## Protein levels across the cell cycle in human hTERT-RPE-1 cells released from palbociclib arrest

Non-transformed human retinal pigment epithelial cells immortalised with telomerase (hTERT-RPE-1) were held in late G1 for 24 h with palbociclib, a CDK4/6 inhibitor that blocks Rb phosphorylation and entry into S phase. After the drug was washed out, cells were collected at intervals from 0 to 15 h as they moved synchronously through G1/S, S, G2 and mitosis. Proteins were measured by TMTpro isobaric labelling, so each protein's level can be followed over time.

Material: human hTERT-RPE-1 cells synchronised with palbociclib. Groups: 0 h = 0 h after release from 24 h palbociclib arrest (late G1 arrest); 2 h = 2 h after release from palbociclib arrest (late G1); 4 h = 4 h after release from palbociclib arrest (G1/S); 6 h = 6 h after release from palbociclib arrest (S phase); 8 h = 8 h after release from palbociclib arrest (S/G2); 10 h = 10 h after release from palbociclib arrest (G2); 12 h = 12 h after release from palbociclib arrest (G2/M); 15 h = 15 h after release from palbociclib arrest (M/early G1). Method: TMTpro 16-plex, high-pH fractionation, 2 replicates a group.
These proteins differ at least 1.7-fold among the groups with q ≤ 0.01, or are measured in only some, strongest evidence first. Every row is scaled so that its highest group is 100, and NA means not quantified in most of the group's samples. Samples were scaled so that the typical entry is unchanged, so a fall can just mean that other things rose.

Gene name	Protein id	Name	0 h	2 h	4 h	6 h	8 h	10 h	12 h	15 h
PCLAF	Q15004	PCNA-associated factor	16	16	44	64	83	92	100	82
NUSAP1	Q9BXS6	Nucleolar and spindle-associated protein 1	15	14	24	30	42	62	95	100
ANLN	Q9NQW6	Anillin	16	17	24	36	53	71	88	100
CCNB1	P14635	G2/mitotic-specific cyclin-B1	17	17	25	34	49	65	93	100
GTSE1	Q9NYZ3	G2 and S phase-expressed protein 1	18	16	23	36	56	76	100	98
PLK1	P53350	Serine/threonine-protein kinase PLK1	13	11	16	23	39	54	80	100
TPX2	Q9ULW0	Targeting protein for Xklp2	19	18	30	45	64	81	100	96
RACGAP1	Q9H0H5	Rac GTPase-activating protein 1	20	18	25	35	50	65	81	100
BIRC5	O15392	Baculoviral IAP repeat-containing protein 5	18	14	21	33	46	57	74	100
AURKB	Q96GD4	Aurora kinase B	22	20	26	43	63	78	95	100
MKI67	P46013	Proliferation marker protein Ki-67	16	13	22	34	50	64	81	100
TOP2A	P11388	DNA topoisomerase 2-alpha	17	15	22	33	51	66	87	100
CDCA8	Q53HL2	Borealin	15	12	22	33	44	58	79	100
CDC20	Q12834	Cell division cycle protein 20 homolog	19	19	30	45	66	80	100	96
HJURP	Q8NCD3	Holliday junction recognition protein	23	24	36	46	49	55	77	100
KIF2C	Q99661	Kinesin-like protein KIF2C	21	22	27	38	51	65	81	100
UBE2C	O00762	Ubiquitin-conjugating enzyme E2 C	18	16	25	36	53	67	85	100
KIFC1	Q9BW19	Kinesin-like protein KIFC1	22	21	31	48	66	83	100	92
FBXO5	Q9UKT4	F-box only protein 5	21	38	71	84	87	96	100	78
RRM2	P31350	Ribonucleoside-diphosphate reductase subunit M2	22	24	39	60	83	97	100	79
TACC3	Q9Y6A5	Transforming acidic coiled-coil-containing protein 3	23	21	32	46	64	82	100	99
KIF23	Q02241	Kinesin-like protein KIF23	21	19	25	36	50	62	79	100
CKAP2L	Q8IYA6	Cytoskeleton-associated protein 2-like	23	24	35	52	69	86	100	89
FAM111B	Q6SJ93	Serine protease FAM111B	21	33	80	100	90	82	71	57
CKAP2	Q8WWK9	Cytoskeleton-associated protein 2	24	25	33	46	64	76	98	100
CDCA3	Q99618	Cell division cycle-associated protein 3	25	20	25	32	47	67	89	100
AURKA	O14965	Aurora kinase A	25	23	32	49	66	78	99	100
HMMR	O75330	Hyaluronan mediated motility receptor	22	20	26	39	59	80	100	95
CLSPN	Q9HAW4	Claspin	26	28	48	75	92	100	99	76
CDCA2	Q69YH5	Cell division cycle-associated protein 2	27	25	35	47	60	68	86	100
PRC1	O43663	Protein regulator of cytokinesis 1	22	22	30	44	60	77	97	100
KIF20B	Q96Q89	Kinesin-like protein KIF20B	27	25	34	48	63	74	93	100
SHCBP1	Q8NEM2	SHC SH2 domain-binding protein 1	21	17	27	37	52	66	84	100
KIF11	P52732	Kinesin-like protein KIF11	24	23	32	47	65	82	100	100
GMNN	O75496	Geminin	29	33	58	81	93	100	100	81
INCENP	Q9NQS7	Inner centromere protein	29	27	33	42	56	68	87	100
CCNA2	P20248	Cyclin-A2	29	30	37	55	68	82	97	100
PRR11	Q96HE9	Proline-rich protein 11	27	28	36	48	64	79	100	95
CENPF	P49454	Centromere protein F	24	23	31	43	58	75	97	100
SGO2	Q562F6	Shugoshin 2	23	24	32	46	66	81	99	100
TK1	P04183	Thymidine kinase, cytosolic	30	32	46	61	78	89	100	93
KIF20A	O95235	Kinesin-like protein KIF20A	27	23	28	33	40	49	70	100
CENPE	Q02224	Centromere-associated protein E	27	27	35	49	67	81	100	100
CCNB2	O95067	G2/mitotic-specific cyclin-B2	26	27	37	51	64	79	100	97
SLBP	Q14493	Histone RNA hairpin-binding protein	31	41	79	100	99	85	56	35
CEP55	Q53EZ4	Centrosomal protein of 55 kDa	32	27	32	40	53	65	77	100
PIMREG	Q9BSJ6	Protein PIMREG	28	26	33	45	64	77	100	98
DLGAP5	Q15398	Disks large-associated protein 5	33	30	32	37	49	62	82	100
TTK	P33981	Dual specificity protein kinase TTK	30	27	34	47	62	71	85	100
ECT2	Q9H8V3	Protein ECT2	34	33	44	56	73	85	98	100
SKA3	Q8IX90	Spindle and kinetochore-associated protein 3	35	32	44	56	68	83	99	100
BUB1	O43683	Mitotic checkpoint serine/threonine-protein kinase BUB1	34	35	42	58	76	88	100	94
UBE2S	Q16763	Ubiquitin-conjugating enzyme E2 S	35	33	46	58	70	82	93	100
KNSTRN	Q9Y448	Small kinetochore-associated protein	39	34	36	40	48	55	74	100
KIF22	Q14807	Kinesin-like protein KIF22	36	35	45	60	75	87	100	95
FAM83D	Q9H4H8	Protein FAM83D	27	25	32	41	55	65	88	100
ATAD2	Q6PL18	ATPase family AAA domain-containing protein 2	36	38	56	74	91	100	91	62
KIF18B	Q86Y91	Kinesin-like protein KIF18B	33	33	46	61	74	86	100	88
UBE2T	Q9NPD8	Ubiquitin-conjugating enzyme E2 T	31	29	42	57	73	84	91	100
KIF4A	O95239	Chromosome-associated kinesin KIF4A	41	37	38	45	58	69	83	100
ZWINT	O95229	Outer kinetochore KNL1 complex subunit ZWINT	30	27	39	57	68	81	93	100
DTL	Q9NZJ0	Denticleless protein homolog	29	37	90	100	85	81	79	74
CDC25B	P30305	M-phase inducer phosphatase 2	27	28	35	38	47	57	85	100
BUB1B	O60566	Mitotic checkpoint serine/threonine-protein kinase BUB1 beta	36	34	42	56	71	86	100	98
CDK1	P06493	Cyclin-dependent kinase 1	43	40	42	49	59	70	83	100
NDC80	O14777	Kinetochore protein NDC80 homolog	43	38	41	49	60	68	81	100
GAS2L3	Q86XJ1	GAS2-like protein 3	39	35	42	48	65	75	88	100
CDKN1B	P46527	Cyclin-dependent kinase inhibitor 1B	94	100	86	68	47	40	44	50
CDCA5	Q96FF9	Sororin	36	35	48	63	79	91	100	89
PBK	Q96KB5	Lymphokine-activated killer T-cell-originated protein kinase	41	37	40	48	60	72	85	100
NUF2	Q9BZD4	Kinetochore protein Nuf2	47	40	42	50	62	73	85	100
ASPM	Q8IZT6	Abnormal spindle-like microcephaly-associated protein	40	40	46	53	66	76	91	100
SPAG5	Q96R06	Sperm-associated antigen 5	43	41	43	50	61	73	86	100
CHAF1B	Q13112	Chromatin assembly factor 1 subunit B	45	42	58	80	92	100	100	94
KNL1	Q8NG31	Outer kinetochore KNL1 complex subunit KNL1	43	41	44	53	65	77	93	100
RAD54B	Q9Y620	DNA repair and recombination protein RAD54B	41	40	53	66	79	89	96	100
TYMS	P04818	Thymidylate synthase	45	43	54	62	78	85	93	100
HELLS	Q9NRZ9	Lymphoid-specific helicase	42	40	56	77	93	96	99	100
SUSD5	O60279	Sushi domain-containing protein 5	96	57	90	100	95	89	87	29
STIL	Q15468	SCL-interrupting locus protein	42	50	66	78	84	91	100	91
MASTL	Q96GX5	Serine/threonine-protein kinase greatwall	39	40	60	79	89	95	95	100
MELK	Q14680	Maternal embryonic leucine zipper kinase	39	40	47	62	76	90	100	93
ANKRD1	Q15327	Ankyrin repeat domain-containing protein 1	94	80	72	100	83	60	50	42
MIS18A	Q9NYP9	Protein Mis18-alpha	45	44	52	59	70	79	93	100
ORC6	Q9Y5N6	Origin recognition complex subunit 6	42	43	70	90	94	100	97	96
ARHGAP11A	Q6P4F7	Rho GTPase-activating protein 11A	46	47	58	74	76	86	100	98
BRIP1	Q9BX63	Fanconi anemia group J protein	42	42	54	70	81	92	96	100
UHRF1	Q96T88	E3 ubiquitin-protein ligase UHRF1	49	50	78	99	100	92	92	89
BRCA1	P38398	Breast cancer type 1 susceptibility protein	47	47	55	71	87	93	100	96
SMTN	P53814	Smoothelin	45	46	56	65	75	86	98	100
WDR76	Q9H967	WD repeat-containing protein 76	36	38	75	100	98	91	96	77
CIT	O14578	Citron Rho-interacting kinase	51	50	50	52	61	71	85	100
MND1	Q9BWT6	Meiotic nuclear division protein 1 homolog	49	47	59	73	88	91	99	100
KPNA2	P52292	Importin subunit alpha-1	49	49	53	57	64	70	82	100
BLM	P54132	RecQ-like DNA helicase BLM	46	50	63	77	86	96	100	89
RASSF1	Q9NS23	Ras association domain-containing protein 1	45	47	58	66	76	85	97	100
CDC6	Q99741	Cell division control protein 6 homolog	46	66	88	92	92	100	93	73
NCAPG2	Q86XI2	Condensin-2 complex subunit G2	54	52	57	68	79	89	97	100
PKMYT1	Q99640	Membrane-associated tyrosine- and threonine-specific cdc2-inhibitory kinase	46	48	57	74	84	92	97	100
CENPU	Q71F23	Centromere protein U	44	45	69	88	100	89	87	73
KIF14	Q15058	Kinesin-like protein KIF14	56	52	55	60	66	74	86	100
ASF1B	Q9NVP2	Histone chaperone ASF1B	52	54	65	74	87	99	98	100
CENPQ	Q7L2Z9	Centromere protein Q	48	50	71	93	100	100	99	82
GPC1	P35052	Glypican-1	71	51	74	100	92	91	88	40
MIS18BP1	Q6P0N0	Mis18-binding protein 1	57	55	64	77	86	89	98	100
CDC25C	P30307	M-phase inducer phosphatase 3	49	46	44	49	60	70	84	100
POLD4	Q9HCU8	DNA polymerase delta subunit 4	74	100	36	26	28	30	37	55
WEE1	P30291	Wee1-like protein kinase	45	54	70	77	86	93	100	93
SDC4	P31431	Syndecan-4	58	65	88	100	90	85	74	50
CHAF1A	Q13111	Chromatin assembly factor 1 subunit A	59	57	76	89	95	99	100	99
CKS1B	P61024	Cyclin-dependent kinases regulatory subunit 1	55	51	51	54	59	70	81	100
FANCI	Q9NVI1	Fanconi anemia group I protein	50	51	53	63	74	84	94	100
DHFR	P00374	Dihydrofolate reductase	57	56	65	76	84	92	96	100
FST	P19883	Follistatin	62	56	90	100	76	61	62	49
KIF18A	Q8NI77	Kinesin-like protein KIF18A	50	52	58	70	79	80	98	100
CKS2	P33552	Cyclin-dependent kinases regulatory subunit 2	56	58	57	59	61	70	78	100
FANCD2	Q9BXW9	Fanconi anemia group D2 protein	61	57	59	60	68	78	89	100
DCBLD2	Q96PD2	Discoidin, CUB and LCCL domain-containing protein 2	77	65	81	100	93	89	86	53
H1-2	P16403	Histone H1.2	67	61	53	56	79	97	97	100
PTX3	P26022	Pentraxin-related protein PTX3	72	74	100	93	73	62	60	55
EFNB2	P52799	Ephrin-B2	89	76	97	100	96	91	95	51
SKP2	Q13309	S-phase kinase-associated protein 2	55	59	73	82	92	99	100	88
FIRRM	Q9NSG2	FIGNL1-interacting regulator of recombination and mitosis	49	56	63	77	80	84	97	100
PDGFRB	P09619	Platelet-derived growth factor receptor beta	100	91	79	72	69	63	60	56
SASS6	Q6UVJ0	Spindle assembly abnormal protein 6 homolog	59	57	74	81	86	93	100	93
POC1A	Q8NBT0	POC1 centriolar protein homolog A	58	57	58	65	76	85	91	100
DIAPH3	Q9NSV4	Protein diaphanous homolog 3	58	57	62	68	78	86	95	100
JUNB	P17275	Transcription factor JunB	57	94	100	79	73	64	60	57
NRP1	O14786	Neuropilin-1	100	80	91	91	89	82	82	56
VEGFC	P49767	Vascular endothelial growth factor C	62	53	91	100	74	61	60	54
FIGNL1	Q6PIW4	Fidgetin-like protein 1	59	57	62	71	79	82	92	100

Proteins tied to DNA replication rise first: SLBP, which handles replication-dependent histone mRNAs, and FAM111B both peak at 6 h and then fall. Mitotic regulators such as cyclin B1, PLK1, Aurora B, survivin (BIRC5) and Ki-67 climb steadily and are highest at 12–15 h. The 15 h sample is a mix of mitotic and newly divided early-G1 cells, so synchrony is partly lost by then.